## Protein levels in human brain astrocytes that are uninfected, HIV-1 infected, SARS-CoV-2 infected or co-infected [1-186 of 372]

Primary astrocytes cultured from healthy human brain cortex were left uninfected, infected with the macrophage-tropic HIV-1 strain ADA, infected with SARS-CoV-2, or infected with HIV-1 and later with SARS-CoV-2. HIV-1 infection was done about a week before harvest. SARS-CoV-2 was added a day before harvest, so its groups show the early host response. Astrocytes support the blood-brain barrier and regulate neuroinflammation, and both viruses are linked to neurological complications.

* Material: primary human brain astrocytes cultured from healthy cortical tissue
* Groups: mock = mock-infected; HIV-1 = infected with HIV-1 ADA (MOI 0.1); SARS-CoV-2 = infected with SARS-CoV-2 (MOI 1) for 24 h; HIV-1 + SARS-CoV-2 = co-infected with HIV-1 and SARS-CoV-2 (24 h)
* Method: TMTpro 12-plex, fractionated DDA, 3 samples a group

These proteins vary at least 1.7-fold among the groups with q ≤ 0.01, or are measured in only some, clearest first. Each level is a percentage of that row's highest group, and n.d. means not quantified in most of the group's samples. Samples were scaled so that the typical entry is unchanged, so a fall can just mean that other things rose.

* HLA class II histocompatibility antigen, DQ alpha 2 chain (HLA-DQA2) [mock = 11, HIV-1 = 10, SARS-CoV-2 = 55, HIV-1 + SARS-CoV-2 = 100]
* Disheveled-associated activator of morphogenesis 2 (DAAM2) [mock = 17, HIV-1 = 9, SARS-CoV-2 = 69, HIV-1 + SARS-CoV-2 = 100]
* Aquaporin-1 (AQP1) [mock = 100, HIV-1 = 38, SARS-CoV-2 = 16, HIV-1 + SARS-CoV-2 = 10]
* Pannexin-2 (PANX2) [mock = 27, HIV-1 = 25, SARS-CoV-2 = 100, HIV-1 + SARS-CoV-2 = 80]
* Epoxide hydrolase 1 (EPHX1) [mock = 100, HIV-1 = 61, SARS-CoV-2 = 24, HIV-1 + SARS-CoV-2 = 14]
* DNA topoisomerase I, mitochondrial (TOP1MT) [mock = 17, HIV-1 = 100, SARS-CoV-2 = 62, HIV-1 + SARS-CoV-2 = 18]
* Angiopoietin-related protein 4 (ANGPTL4) [mock = 19, HIV-1 = 50, SARS-CoV-2 = 100, HIV-1 + SARS-CoV-2 = 68]
* Nuclear distribution protein nudE homolog 1 (NDE1) [mock = 38, HIV-1 = 33, SARS-CoV-2 = 100, HIV-1 + SARS-CoV-2 = 72]
* Glutathione S-transferase Mu 5 (GSTM5) [mock = 22, HIV-1 = 12, SARS-CoV-2 = 100, HIV-1 + SARS-CoV-2 = 55]
* RNA-binding protein 3 (RBM3) [mock = 62, HIV-1 = 29, SARS-CoV-2 = 89, HIV-1 + SARS-CoV-2 = 100]
* HLA class II histocompatibility antigen, DP beta 1 chain (HLA-DPB1) [mock = 18, HIV-1 = 14, SARS-CoV-2 = 44, HIV-1 + SARS-CoV-2 = 100]
* Pleckstrin homology domain-containing family O member 1 (PLEKHO1) [mock = 18, HIV-1 = 14, SARS-CoV-2 = 50, HIV-1 + SARS-CoV-2 = 100]
* Retinal dehydrogenase 2 (ALDH1A2) [mock = 100, HIV-1 = 92, SARS-CoV-2 = 23, HIV-1 + SARS-CoV-2 = 23]
* Dedicator of cytokinesis protein 3 (DOCK3) [mock = 68, HIV-1 = 100, SARS-CoV-2 = 30, HIV-1 + SARS-CoV-2 = 26]
* Guanylate-binding protein 7 (GBP7) [mock = 27, HIV-1 = 22, SARS-CoV-2 = 79, HIV-1 + SARS-CoV-2 = 100]
* HLA class II histocompatibility antigen, DR alpha chain (HLA-DRA) [mock = 20, HIV-1 = 19, SARS-CoV-2 = 61, HIV-1 + SARS-CoV-2 = 100]
* HLA class II histocompatibility antigen gamma chain (CD74) [mock = 25, HIV-1 = 30, SARS-CoV-2 = 83, HIV-1 + SARS-CoV-2 = 100]
* CD63 antigen (CD63) [mock = 37, HIV-1 = 32, SARS-CoV-2 = 68, HIV-1 + SARS-CoV-2 = 100]
* Normal mucosa of esophagus-specific gene 1 protein (NMES1) [mock = 25, HIV-1 = 24, SARS-CoV-2 = 100, HIV-1 + SARS-CoV-2 = 61]
* Superoxide dismutase [Mn], mitochondrial (SOD2) [mock = 25, HIV-1 = 32, SARS-CoV-2 = 81, HIV-1 + SARS-CoV-2 = 100]
* Cysteine-rich protein 1 (CRIP1) [mock = 20, HIV-1 = 16, SARS-CoV-2 = 100, HIV-1 + SARS-CoV-2 = 59]
* Vascular cell adhesion protein 1 (VCAM1) [mock = 30, HIV-1 = 28, SARS-CoV-2 = 82, HIV-1 + SARS-CoV-2 = 100]
* Cellular retinoic acid-binding protein 2 (CRABP2) [mock = 22, HIV-1 = 16, SARS-CoV-2 = 100, HIV-1 + SARS-CoV-2 = 80]
* HLA class II histocompatibility antigen, DP alpha 1 chain (HLA-DPA1) [mock = 26, HIV-1 = 29, SARS-CoV-2 = 86, HIV-1 + SARS-CoV-2 = 100]
* Fibulin-1 (FBLN1) [mock = 69, HIV-1 = 100, SARS-CoV-2 = 31, HIV-1 + SARS-CoV-2 = 28]
* Putative HLA class I histocompatibility antigen, alpha chain H (HLA-H) [mock = 27, HIV-1 = 22, SARS-CoV-2 = 94, HIV-1 + SARS-CoV-2 = 100]
* C-X-C motif chemokine 6 (CXCL6) [mock = 21, HIV-1 = 22, SARS-CoV-2 = 99, HIV-1 + SARS-CoV-2 = 100]
* E3 ubiquitin-protein transferase RMND5A (RMND5A) [mock = 32, HIV-1 = 28, SARS-CoV-2 = 100, HIV-1 + SARS-CoV-2 = 74]
* Transcription termination factor 2 (TTF2) [mock = 100, HIV-1 = 54, SARS-CoV-2 = 30, HIV-1 + SARS-CoV-2 = 17]
* Translocator protein (TSPO) [mock = 83, HIV-1 = 100, SARS-CoV-2 = 46, HIV-1 + SARS-CoV-2 = 35]
* Rac GTPase-activating protein 1 (RACGAP1) [mock = 39, HIV-1 = 19, SARS-CoV-2 = 71, HIV-1 + SARS-CoV-2 = 100]
* Ectonucleotide pyrophosphatase/phosphodiesterase family member 5 (ENPP5) [mock = 44, HIV-1 = 100, SARS-CoV-2 = 38, HIV-1 + SARS-CoV-2 = 29]
* Integrin alpha-4 (ITGA4) [mock = 100, HIV-1 = 59, SARS-CoV-2 = 35, HIV-1 + SARS-CoV-2 = 22]
* Interleukin-8 (CXCL8) [mock = 33, HIV-1 = 34, SARS-CoV-2 = 100, HIV-1 + SARS-CoV-2 = 86]
* Histone H1.1 (H1-1) [mock = 28, HIV-1 = 23, SARS-CoV-2 = 100, HIV-1 + SARS-CoV-2 = 95]
* HAUS augmin-like complex subunit 5 (HAUS5) [mock = 34, HIV-1 = 42, SARS-CoV-2 = 100, HIV-1 + SARS-CoV-2 = 87]
* Nicotinamide phosphoribosyltransferase (NAMPT) [mock = 36, HIV-1 = 43, SARS-CoV-2 = 100, HIV-1 + SARS-CoV-2 = 94]
* CD70 antigen (CD70) [mock = 100, HIV-1 = 84, SARS-CoV-2 = 39, HIV-1 + SARS-CoV-2 = 23]
* Cyclin-dependent kinase 1 (CDK1) [mock = 56, HIV-1 = 37, SARS-CoV-2 = 100, HIV-1 + SARS-CoV-2 = 88]
* Protein S100-A4 (S100A4) [mock = 36, HIV-1 = 26, SARS-CoV-2 = 100, HIV-1 + SARS-CoV-2 = 90]
* High mobility group protein B2 (HMGB2) [mock = 29, HIV-1 = 31, SARS-CoV-2 = 72, HIV-1 + SARS-CoV-2 = 100]
* cAMP-dependent protein kinase catalytic subunit gamma (PRKACG) [mock = 49, HIV-1 = 37, SARS-CoV-2 = 100, HIV-1 + SARS-CoV-2 = 79]
* Centrosomal protein of 131 kDa (CEP131) [mock = 37, HIV-1 = 33, SARS-CoV-2 = 100, HIV-1 + SARS-CoV-2 = 66]
* Protein S100-A9 (S100A9) [mock = 50, HIV-1 = 38, SARS-CoV-2 = 74, HIV-1 + SARS-CoV-2 = 100]
* CCHC-type zinc finger nucleic acid binding protein (CNBP) [mock = 65, HIV-1 = 42, SARS-CoV-2 = 91, HIV-1 + SARS-CoV-2 = 100]
* Transforming growth factor beta-1-induced transcript 1 protein (TGFB1I1) [mock = 100, HIV-1 = 74, SARS-CoV-2 = 40, HIV-1 + SARS-CoV-2 = 32]
* Chromosome-associated kinesin KIF4A (KIF4A) [mock = 45, HIV-1 = 31, SARS-CoV-2 = 77, HIV-1 + SARS-CoV-2 = 100]
* Quinone oxidoreductase (CRYZ) [mock = 76, HIV-1 = 100, SARS-CoV-2 = 44, HIV-1 + SARS-CoV-2 = 38]
* von Willebrand factor D and EGF domain-containing protein (VWDE) [mock = 41, HIV-1 = 50, SARS-CoV-2 = 100, HIV-1 + SARS-CoV-2 = 58]
* Nucleophosmin (NPM1) [mock = 53, HIV-1 = 42, SARS-CoV-2 = 85, HIV-1 + SARS-CoV-2 = 100]
* Tropomyosin beta chain (TPM2) [mock = 84, HIV-1 = 100, SARS-CoV-2 = 37, HIV-1 + SARS-CoV-2 = 32]
* Interferon-induced helicase C domain-containing protein 1 (IFIH1) [mock = 43, HIV-1 = 45, SARS-CoV-2 = 100, HIV-1 + SARS-CoV-2 = 83]
* PDZ and LIM domain protein 5 (PDLIM5) [mock = 82, HIV-1 = 100, SARS-CoV-2 = 42, HIV-1 + SARS-CoV-2 = 30]
* Prolyl endopeptidase FAP (FAP) [mock = 100, HIV-1 = 95, SARS-CoV-2 = 57, HIV-1 + SARS-CoV-2 = 35]
* Myeloid-associated differentiation marker (MYADM) [mock = 100, HIV-1 = 95, SARS-CoV-2 = 54, HIV-1 + SARS-CoV-2 = 45]
* Copper chaperone for superoxide dismutase (CCS) [mock = 36, HIV-1 = 29, SARS-CoV-2 = 75, HIV-1 + SARS-CoV-2 = 100]
* Microtubule-associated protein tau (MAPT) [mock = 54, HIV-1 = 40, SARS-CoV-2 = 100, HIV-1 + SARS-CoV-2 = 85]
* ATP synthase F(0) complex subunit a (MT-ATP6) [mock = 100, HIV-1 = 96, SARS-CoV-2 = 52, HIV-1 + SARS-CoV-2 = 50]
* Peptidyl-prolyl cis-trans isomerase F, mitochondrial (PPIF) [mock = 39, HIV-1 = 32, SARS-CoV-2 = 79, HIV-1 + SARS-CoV-2 = 100]
* Stanniocalcin-2 (STC2) [mock = 49, HIV-1 = 100, SARS-CoV-2 = 44, HIV-1 + SARS-CoV-2 = 37]
* Insulin-like growth factor-binding protein 7 (IGFBP7) [mock = 73, HIV-1 = 100, SARS-CoV-2 = 42, HIV-1 + SARS-CoV-2 = 32]
* Carbonic anhydrase 12 (CA12) [mock = 42, HIV-1 = 53, SARS-CoV-2 = 80, HIV-1 + SARS-CoV-2 = 100]
* Cathepsin S (CTSS) [mock = 39, HIV-1 = 49, SARS-CoV-2 = 99, HIV-1 + SARS-CoV-2 = 100]
* BCL2/adenovirus E1B 19 kDa protein-interacting protein 3 (BNIP3) [mock = 37, HIV-1 = 100, SARS-CoV-2 = 72, HIV-1 + SARS-CoV-2 = 67]
* Lumican (LUM) [mock = 92, HIV-1 = 100, SARS-CoV-2 = 40, HIV-1 + SARS-CoV-2 = 32]
* RNA-binding protein FUS (FUS) [mock = 55, HIV-1 = 46, SARS-CoV-2 = 74, HIV-1 + SARS-CoV-2 = 100]
* Proliferating cell nuclear antigen (PCNA) [mock = 63, HIV-1 = 51, SARS-CoV-2 = 82, HIV-1 + SARS-CoV-2 = 100]
* RNA-binding protein Nova-1 (NOVA1) [mock = 52, HIV-1 = 39, SARS-CoV-2 = 80, HIV-1 + SARS-CoV-2 = 100]
* Calmodulin-3 (CALM3) [mock = 53, HIV-1 = 44, SARS-CoV-2 = 100, HIV-1 + SARS-CoV-2 = 79]
* Ephrin-B1 (EFNB1) [mock = 33, HIV-1 = 33, SARS-CoV-2 = 66, HIV-1 + SARS-CoV-2 = 100]
* Sushi domain-containing protein 2 (SUSD2) [mock = 33, HIV-1 = 41, SARS-CoV-2 = 71, HIV-1 + SARS-CoV-2 = 100]
* 10 kDa heat shock protein, mitochondrial (HSPE1) [mock = 40, HIV-1 = 45, SARS-CoV-2 = 92, HIV-1 + SARS-CoV-2 = 100]
* HLA class I histocompatibility antigen, alpha chain G (HLA-G) [mock = 45, HIV-1 = 49, SARS-CoV-2 = 69, HIV-1 + SARS-CoV-2 = 100]
* Dihydrofolate reductase (DHFR) [mock = 47, HIV-1 = 43, SARS-CoV-2 = 100, HIV-1 + SARS-CoV-2 = 83]
* Nucleolar and coiled-body phosphoprotein 1 (NOLC1) [mock = 63, HIV-1 = 48, SARS-CoV-2 = 100, HIV-1 + SARS-CoV-2 = 93]
* CCAAT/enhancer-binding protein beta (CEBPB) [mock = 40, HIV-1 = 55, SARS-CoV-2 = 92, HIV-1 + SARS-CoV-2 = 100]
* Serine/threonine-protein phosphatase CPPED1 (CPPED1) [mock = 63, HIV-1 = 100, SARS-CoV-2 = 48, HIV-1 + SARS-CoV-2 = 35]
* Aldehyde dehydrogenase X, mitochondrial (ALDH1B1) [mock = 87, HIV-1 = 100, SARS-CoV-2 = 44, HIV-1 + SARS-CoV-2 = 40]
* Cell migration-inducing and hyaluronan-binding protein (CEMIP) [mock = 100, HIV-1 = 78, SARS-CoV-2 = 51, HIV-1 + SARS-CoV-2 = 48]
* Heterogeneous nuclear ribonucleoprotein A/B (HNRNPAB) [mock = 44, HIV-1 = 40, SARS-CoV-2 = 78, HIV-1 + SARS-CoV-2 = 100]
* Serine--tRNA ligase, mitochondrial (SARS2) [mock = 96, HIV-1 = 100, SARS-CoV-2 = 43, HIV-1 + SARS-CoV-2 = 44]
* Vitamin K epoxide reductase complex subunit 1 (VKORC1) [mock = 78, HIV-1 = 100, SARS-CoV-2 = 47, HIV-1 + SARS-CoV-2 = 42]
* Protein phosphatase methylesterase 1 (PPME1) [mock = 93, HIV-1 = 100, SARS-CoV-2 = 44, HIV-1 + SARS-CoV-2 = 39]
* Serine/arginine-rich splicing factor 5 (SRSF5) [mock = 62, HIV-1 = 47, SARS-CoV-2 = 92, HIV-1 + SARS-CoV-2 = 100]
* WD repeat-containing protein 1 (WDR1) [mock = 77, HIV-1 = 100, SARS-CoV-2 = 58, HIV-1 + SARS-CoV-2 = 40]
* Protein S100-A8 (S100A8) [mock = 44, HIV-1 = 42, SARS-CoV-2 = 78, HIV-1 + SARS-CoV-2 = 100]
* Disintegrin and metalloproteinase domain-containing protein 12 (ADAM12) [mock = 100, HIV-1 = 58, SARS-CoV-2 = 40, HIV-1 + SARS-CoV-2 = 38]
* Glycogen phosphorylase, liver form (PYGL) [mock = 77, HIV-1 = 100, SARS-CoV-2 = 47, HIV-1 + SARS-CoV-2 = 38]
* Dihydropyrimidinase (DPYS) [mock = 62, HIV-1 = 35, SARS-CoV-2 = 100, HIV-1 + SARS-CoV-2 = 69]
* Thrombospondin-1 (THBS1) [mock = 85, HIV-1 = 100, SARS-CoV-2 = 47, HIV-1 + SARS-CoV-2 = 54]
* Protein FAM184A (FAM184A) [mock = 41, HIV-1 = 34, SARS-CoV-2 = 88, HIV-1 + SARS-CoV-2 = 100]
* CD82 antigen (CD82) [mock = 59, HIV-1 = 48, SARS-CoV-2 = 96, HIV-1 + SARS-CoV-2 = 100]
* Protein S100-A6 (S100A6) [mock = 42, HIV-1 = 55, SARS-CoV-2 = 100, HIV-1 + SARS-CoV-2 = 62]
* Complement C1q tumor necrosis factor-related protein 3 (C1QTNF3) [mock = 47, HIV-1 = 46, SARS-CoV-2 = 61, HIV-1 + SARS-CoV-2 = 100]
* Nuclear speckle splicing regulatory protein 1 (NSRP1) [mock = 73, HIV-1 = 46, SARS-CoV-2 = 96, HIV-1 + SARS-CoV-2 = 100]
* Transcription factor SOX-2 (SOX2) [mock = 42, HIV-1 = 35, SARS-CoV-2 = 61, HIV-1 + SARS-CoV-2 = 100]
* Palladin (PALLD) [mock = 100, HIV-1 = 77, SARS-CoV-2 = 48, HIV-1 + SARS-CoV-2 = 38]
* Cystine/glutamate transporter (SLC7A11) [mock = 42, HIV-1 = 67, SARS-CoV-2 = 100, HIV-1 + SARS-CoV-2 = 89]
* Stathmin (STMN1) [mock = 43, HIV-1 = 40, SARS-CoV-2 = 100, HIV-1 + SARS-CoV-2 = 57]
* Ornithine aminotransferase, mitochondrial (OAT) [mock = 100, HIV-1 = 96, SARS-CoV-2 = 53, HIV-1 + SARS-CoV-2 = 56]
* Translocating chain-associated membrane protein 2 (TRAM2) [mock = 100, HIV-1 = 77, SARS-CoV-2 = 44, HIV-1 + SARS-CoV-2 = 45]
* Pentraxin-related protein PTX3 (PTX3) [mock = 47, HIV-1 = 52, SARS-CoV-2 = 92, HIV-1 + SARS-CoV-2 = 100]
* Serine/arginine-rich splicing factor 2 (SRSF2) [mock = 58, HIV-1 = 44, SARS-CoV-2 = 79, HIV-1 + SARS-CoV-2 = 100]
* Histone H2A type 2-B (H2AC21) [mock = 39, HIV-1 = 36, SARS-CoV-2 = 55, HIV-1 + SARS-CoV-2 = 100]
* Adenylyl cyclase-associated protein 1 (CAP1) [mock = 85, HIV-1 = 100, SARS-CoV-2 = 53, HIV-1 + SARS-CoV-2 = 38]
* Large ribosomal subunit protein eL37 (RPL37) [mock = 62, HIV-1 = 49, SARS-CoV-2 = 99, HIV-1 + SARS-CoV-2 = 100]
* Protein Wnt-5a (WNT5A) [mock = 49, HIV-1 = 48, SARS-CoV-2 = 100, HIV-1 + SARS-CoV-2 = 92]
* 5'-nucleotidase domain-containing protein 3 (NT5DC3) [mock = 100, HIV-1 = 86, SARS-CoV-2 = 47, HIV-1 + SARS-CoV-2 = 46]
* Synaptic vesicle membrane protein VAT-1 homolog (VAT1) [mock = 96, HIV-1 = 100, SARS-CoV-2 = 60, HIV-1 + SARS-CoV-2 = 47]
* Equilibrative nucleobase transporter 1 (SLC43A3) [mock = 46, HIV-1 = 41, SARS-CoV-2 = 100, HIV-1 + SARS-CoV-2 = 90]
* Protein NipSnap homolog 3A (NIPSNAP3A) [mock = 100, HIV-1 = 98, SARS-CoV-2 = 55, HIV-1 + SARS-CoV-2 = 52]
* Nuclear ubiquitous casein and cyclin-dependent kinase substrate 1 (NUCKS1) [mock = 84, HIV-1 = 42, SARS-CoV-2 = 100, HIV-1 + SARS-CoV-2 = 37]
* G-protein-signaling modulator 1 (GPSM1) [mock = 57, HIV-1 = 100, SARS-CoV-2 = 61, HIV-1 + SARS-CoV-2 = 37]
* Pre-mRNA-splicing regulator WTAP (WTAP) [mock = 50, HIV-1 = 43, SARS-CoV-2 = 85, HIV-1 + SARS-CoV-2 = 100]
* Annexin A8-like protein 1 (ANXA8L1) [mock = 45, HIV-1 = 61, SARS-CoV-2 = 100, HIV-1 + SARS-CoV-2 = 80]
* Short-chain dehydrogenase/reductase 3 (DHRS3) [mock = 72, HIV-1 = 100, SARS-CoV-2 = 66, HIV-1 + SARS-CoV-2 = 36]
* Importin subunit alpha-1 (KPNA2) [mock = 64, HIV-1 = 50, SARS-CoV-2 = 100, HIV-1 + SARS-CoV-2 = 96]
* Branched-chain-amino-acid aminotransferase, mitochondrial (BCAT2) [mock = 85, HIV-1 = 100, SARS-CoV-2 = 60, HIV-1 + SARS-CoV-2 = 53]
* Zinc finger CCCH domain-containing protein 11A (ZC3H11A) [mock = 70, HIV-1 = 49, SARS-CoV-2 = 91, HIV-1 + SARS-CoV-2 = 100]
* 7-dehydrocholesterol reductase (DHCR7) [mock = 100, HIV-1 = 91, SARS-CoV-2 = 58, HIV-1 + SARS-CoV-2 = 51]
* Tropomyosin alpha-1 chain (TPM1) [mock = 97, HIV-1 = 100, SARS-CoV-2 = 46, HIV-1 + SARS-CoV-2 = 46]
* Charged multivesicular body protein 4b (CHMP4B) [mock = 53, HIV-1 = 55, SARS-CoV-2 = 100, HIV-1 + SARS-CoV-2 = 73]
* DNA replication licensing factor MCM4 (MCM4) [mock = 56, HIV-1 = 44, SARS-CoV-2 = 77, HIV-1 + SARS-CoV-2 = 100]
* Tetraspanin-3 (TSPAN3) [mock = 48, HIV-1 = 43, SARS-CoV-2 = 79, HIV-1 + SARS-CoV-2 = 100]
* Filamin A-interacting protein 1-like (FILIP1L) [mock = 100, HIV-1 = 91, SARS-CoV-2 = 45, HIV-1 + SARS-CoV-2 = 43]
* Histone H2AX (H2AX) [mock = 37, HIV-1 = 65, SARS-CoV-2 = 100, HIV-1 + SARS-CoV-2 = 93]
* Interferon gamma receptor 1 (IFNGR1) [mock = 46, HIV-1 = 48, SARS-CoV-2 = 82, HIV-1 + SARS-CoV-2 = 100]
* Complement decay-accelerating factor (CD55) [mock = 45, HIV-1 = 61, SARS-CoV-2 = 100, HIV-1 + SARS-CoV-2 = 93]
* MARCKS-related protein (MARCKSL1) [mock = 46, HIV-1 = 56, SARS-CoV-2 = 100, HIV-1 + SARS-CoV-2 = 80]
* High mobility group protein B1 (HMGB1) [mock = 49, HIV-1 = 57, SARS-CoV-2 = 85, HIV-1 + SARS-CoV-2 = 100]
* Creatine kinase B-type (CKB) [mock = 48, HIV-1 = 60, SARS-CoV-2 = 100, HIV-1 + SARS-CoV-2 = 97]
* Nucleolin (NCL) [mock = 61, HIV-1 = 52, SARS-CoV-2 = 85, HIV-1 + SARS-CoV-2 = 100]
* Growth-regulated alpha protein (CXCL1) [mock = 45, HIV-1 = 61, SARS-CoV-2 = 100, HIV-1 + SARS-CoV-2 = 73]
* Serum amyloid A-1 protein (SAA1) [mock = 43, HIV-1 = 59, SARS-CoV-2 = 95, HIV-1 + SARS-CoV-2 = 100]
* Matrix-remodeling-associated protein 7 (MXRA7) [mock = 50, HIV-1 = 53, SARS-CoV-2 = 100, HIV-1 + SARS-CoV-2 = 75]
* Cytochrome c oxidase assembly factor 7 (COA7) [mock = 53, HIV-1 = 41, SARS-CoV-2 = 88, HIV-1 + SARS-CoV-2 = 100]
* Transgelin-3 (TAGLN3) [mock = 50, HIV-1 = 69, SARS-CoV-2 = 93, HIV-1 + SARS-CoV-2 = 100]
* Serine/threonine-protein phosphatase 4 regulatory subunit 2 (PPP4R2) [mock = 57, HIV-1 = 49, SARS-CoV-2 = 80, HIV-1 + SARS-CoV-2 = 100]
* BET1 homolog (BET1) [mock = 52, HIV-1 = 44, SARS-CoV-2 = 100, HIV-1 + SARS-CoV-2 = 96]
* Phosphatidylinositol-binding clathrin assembly protein (PICALM) [mock = 100, HIV-1 = 77, SARS-CoV-2 = 52, HIV-1 + SARS-CoV-2 = 52]
* Paraspeckle component 1 (PSPC1) [mock = 54, HIV-1 = 49, SARS-CoV-2 = 71, HIV-1 + SARS-CoV-2 = 100]
* Calpain-1 catalytic subunit (CAPN1) [mock = 85, HIV-1 = 100, SARS-CoV-2 = 63, HIV-1 + SARS-CoV-2 = 50]
* Serine/arginine-rich splicing factor 6 (SRSF6) [mock = 60, HIV-1 = 53, SARS-CoV-2 = 84, HIV-1 + SARS-CoV-2 = 100]
* Ubiquitin-like protein 5 (UBL5) [mock = 70, HIV-1 = 56, SARS-CoV-2 = 100, HIV-1 + SARS-CoV-2 = 97]
* Nuclear autoantigenic sperm protein (NASP) [mock = 55, HIV-1 = 54, SARS-CoV-2 = 86, HIV-1 + SARS-CoV-2 = 100]
* Nucleolar protein 8 (NOL8) [mock = 54, HIV-1 = 51, SARS-CoV-2 = 73, HIV-1 + SARS-CoV-2 = 100]
* Tubulointerstitial nephritis antigen-like (TINAGL1) [mock = 50, HIV-1 = 66, SARS-CoV-2 = 81, HIV-1 + SARS-CoV-2 = 100]
* Diacylglycerol kinase alpha (DGKA) [mock = 97, HIV-1 = 100, SARS-CoV-2 = 58, HIV-1 + SARS-CoV-2 = 52]
* Syndecan-4 (SDC4) [mock = 55, HIV-1 = 49, SARS-CoV-2 = 87, HIV-1 + SARS-CoV-2 = 100]
* Unconventional myosin-XV (MYO15A) [mock = 48, HIV-1 = 44, SARS-CoV-2 = 74, HIV-1 + SARS-CoV-2 = 100]
* Methylsterol monooxygenase 1 (MSMO1) [mock = 100, HIV-1 = 82, SARS-CoV-2 = 55, HIV-1 + SARS-CoV-2 = 59]
* DNA replication licensing factor MCM6 (MCM6) [mock = 55, HIV-1 = 45, SARS-CoV-2 = 73, HIV-1 + SARS-CoV-2 = 100]
* Telomerase RNA component interacting RNase (TRIR) [mock = 81, HIV-1 = 50, SARS-CoV-2 = 100, HIV-1 + SARS-CoV-2 = 71]
* Cold-inducible RNA-binding protein (CIRBP) [mock = 80, HIV-1 = 56, SARS-CoV-2 = 83, HIV-1 + SARS-CoV-2 = 100]
* Serine/threonine-protein phosphatase 4 regulatory subunit 3B (PPP4R3B) [mock = 63, HIV-1 = 47, SARS-CoV-2 = 79, HIV-1 + SARS-CoV-2 = 100]
* Large ribosomal subunit protein bL12m (MRPL12) [mock = 70, HIV-1 = 52, SARS-CoV-2 = 100, HIV-1 + SARS-CoV-2 = 95]
* Calcium-regulated heat-stable protein 1 (CARHSP1) [mock = 51, HIV-1 = 73, SARS-CoV-2 = 100, HIV-1 + SARS-CoV-2 = 79]
* Eukaryotic translation initiation factor 2-alpha kinase 3 (EIF2AK3) [mock = 96, HIV-1 = 100, SARS-CoV-2 = 64, HIV-1 + SARS-CoV-2 = 52]
* PDZ and LIM domain protein 7 (PDLIM7) [mock = 100, HIV-1 = 78, SARS-CoV-2 = 50, HIV-1 + SARS-CoV-2 = 45]
* Adenylyl cyclase-associated protein 2 (CAP2) [mock = 96, HIV-1 = 100, SARS-CoV-2 = 57, HIV-1 + SARS-CoV-2 = 47]
* A-kinase anchor protein 8 (AKAP8) [mock = 54, HIV-1 = 57, SARS-CoV-2 = 83, HIV-1 + SARS-CoV-2 = 100]
* Myosin-6 (MYH6) [mock = 47, HIV-1 = 43, SARS-CoV-2 = 100, HIV-1 + SARS-CoV-2 = 74]
* Non-histone chromosomal protein HMG-14 (HMGN1) [mock = 72, HIV-1 = 46, SARS-CoV-2 = 100, HIV-1 + SARS-CoV-2 = 68]
* Squalene monooxygenase (SQLE) [mock = 100, HIV-1 = 51, SARS-CoV-2 = 47, HIV-1 + SARS-CoV-2 = 49]
* Chromobox protein homolog 3 (CBX3) [mock = 55, HIV-1 = 53, SARS-CoV-2 = 81, HIV-1 + SARS-CoV-2 = 100]
* Spatacsin (SPG11) [mock = 64, HIV-1 = 46, SARS-CoV-2 = 100, HIV-1 + SARS-CoV-2 = 90]
* Calcium-binding and coiled-coil domain-containing protein 1 (CALCOCO1) [mock = 48, HIV-1 = 55, SARS-CoV-2 = 100, HIV-1 + SARS-CoV-2 = 60]
* UDP-N-acetylhexosamine pyrophosphorylase-like protein 1 (UAP1L1) [mock = 79, HIV-1 = 100, SARS-CoV-2 = 59, HIV-1 + SARS-CoV-2 = 43]
* Very-long-chain (3R)-3-hydroxyacyl-CoA dehydratase 2 (HACD2) [mock = 100, HIV-1 = 96, SARS-CoV-2 = 58, HIV-1 + SARS-CoV-2 = 61]
* Transcription factor A, mitochondrial (TFAM) [mock = 50, HIV-1 = 57, SARS-CoV-2 = 87, HIV-1 + SARS-CoV-2 = 100]
* Splicing factor U2AF 35 kDa subunit (U2AF1) [mock = 56, HIV-1 = 53, SARS-CoV-2 = 76, HIV-1 + SARS-CoV-2 = 100]
* Histone H2B type 1-K (H2BC12) [mock = 47, HIV-1 = 49, SARS-CoV-2 = 66, HIV-1 + SARS-CoV-2 = 100]
* Transgelin (TAGLN) [mock = 91, HIV-1 = 100, SARS-CoV-2 = 44, HIV-1 + SARS-CoV-2 = 40]
* DNA replication licensing factor MCM7 (MCM7) [mock = 54, HIV-1 = 44, SARS-CoV-2 = 71, HIV-1 + SARS-CoV-2 = 100]
* Cdc42 effector protein 3 (CDC42EP3) [mock = 72, HIV-1 = 100, SARS-CoV-2 = 71, HIV-1 + SARS-CoV-2 = 47]
* 1-phosphatidylinositol 4,5-bisphosphate phosphodiesterase beta-3 (PLCB3) [mock = 44, HIV-1 = 64, SARS-CoV-2 = 100, HIV-1 + SARS-CoV-2 = 60]
* Leiomodin-1 (LMOD1) [mock = 99, HIV-1 = 100, SARS-CoV-2 = 54, HIV-1 + SARS-CoV-2 = 45]
* Acyl-coenzyme A diphosphatase FITM2 (FITM2) [mock = 100, HIV-1 = 98, SARS-CoV-2 = 56, HIV-1 + SARS-CoV-2 = 55]
* Filamin-B (FLNB) [mock = 82, HIV-1 = 100, SARS-CoV-2 = 52, HIV-1 + SARS-CoV-2 = 48]
* DBIRD complex subunit ZNF326 (ZNF326) [mock = 52, HIV-1 = 49, SARS-CoV-2 = 70, HIV-1 + SARS-CoV-2 = 100]
* 60 kDa heat shock protein, mitochondrial (HSPD1) [mock = 46, HIV-1 = 47, SARS-CoV-2 = 93, HIV-1 + SARS-CoV-2 = 100]
* Actin, aortic smooth muscle (ACTA2) [mock = 94, HIV-1 = 100, SARS-CoV-2 = 48, HIV-1 + SARS-CoV-2 = 47]
* ER lumen protein-retaining receptor 1 (KDELR1) [mock = 100, HIV-1 = 87, SARS-CoV-2 = 52, HIV-1 + SARS-CoV-2 = 53]
* Prefoldin subunit 1 (PFDN1) [mock = 68, HIV-1 = 46, SARS-CoV-2 = 100, HIV-1 + SARS-CoV-2 = 46]
* Protein SERAC1 (SERAC1) [mock = 58, HIV-1 = 100, SARS-CoV-2 = 62, HIV-1 + SARS-CoV-2 = 46]
* ADP-ribosylation factor 4 (ARF4) [mock = 100, HIV-1 = 81, SARS-CoV-2 = 66, HIV-1 + SARS-CoV-2 = 48]

The two groups that received SARS-CoV-2 have the highest levels of antigen-presentation proteins (HLA-DR, -DP and -DQ chains, CD74), the interferon-inducible GBP7, and inflammation-associated VCAM1, SOD2 and the chemokine CXCL6. Aquaporin-1, epoxide hydrolase 1 and retinal dehydrogenase 2 instead peak in uninfected cells and are lowest in the SARS-CoV-2 groups. The SARS-CoV-2 inoculum was virus stock grown in Calu-3 cells, so some of this response could come from factors carried in that stock rather than from infection alone.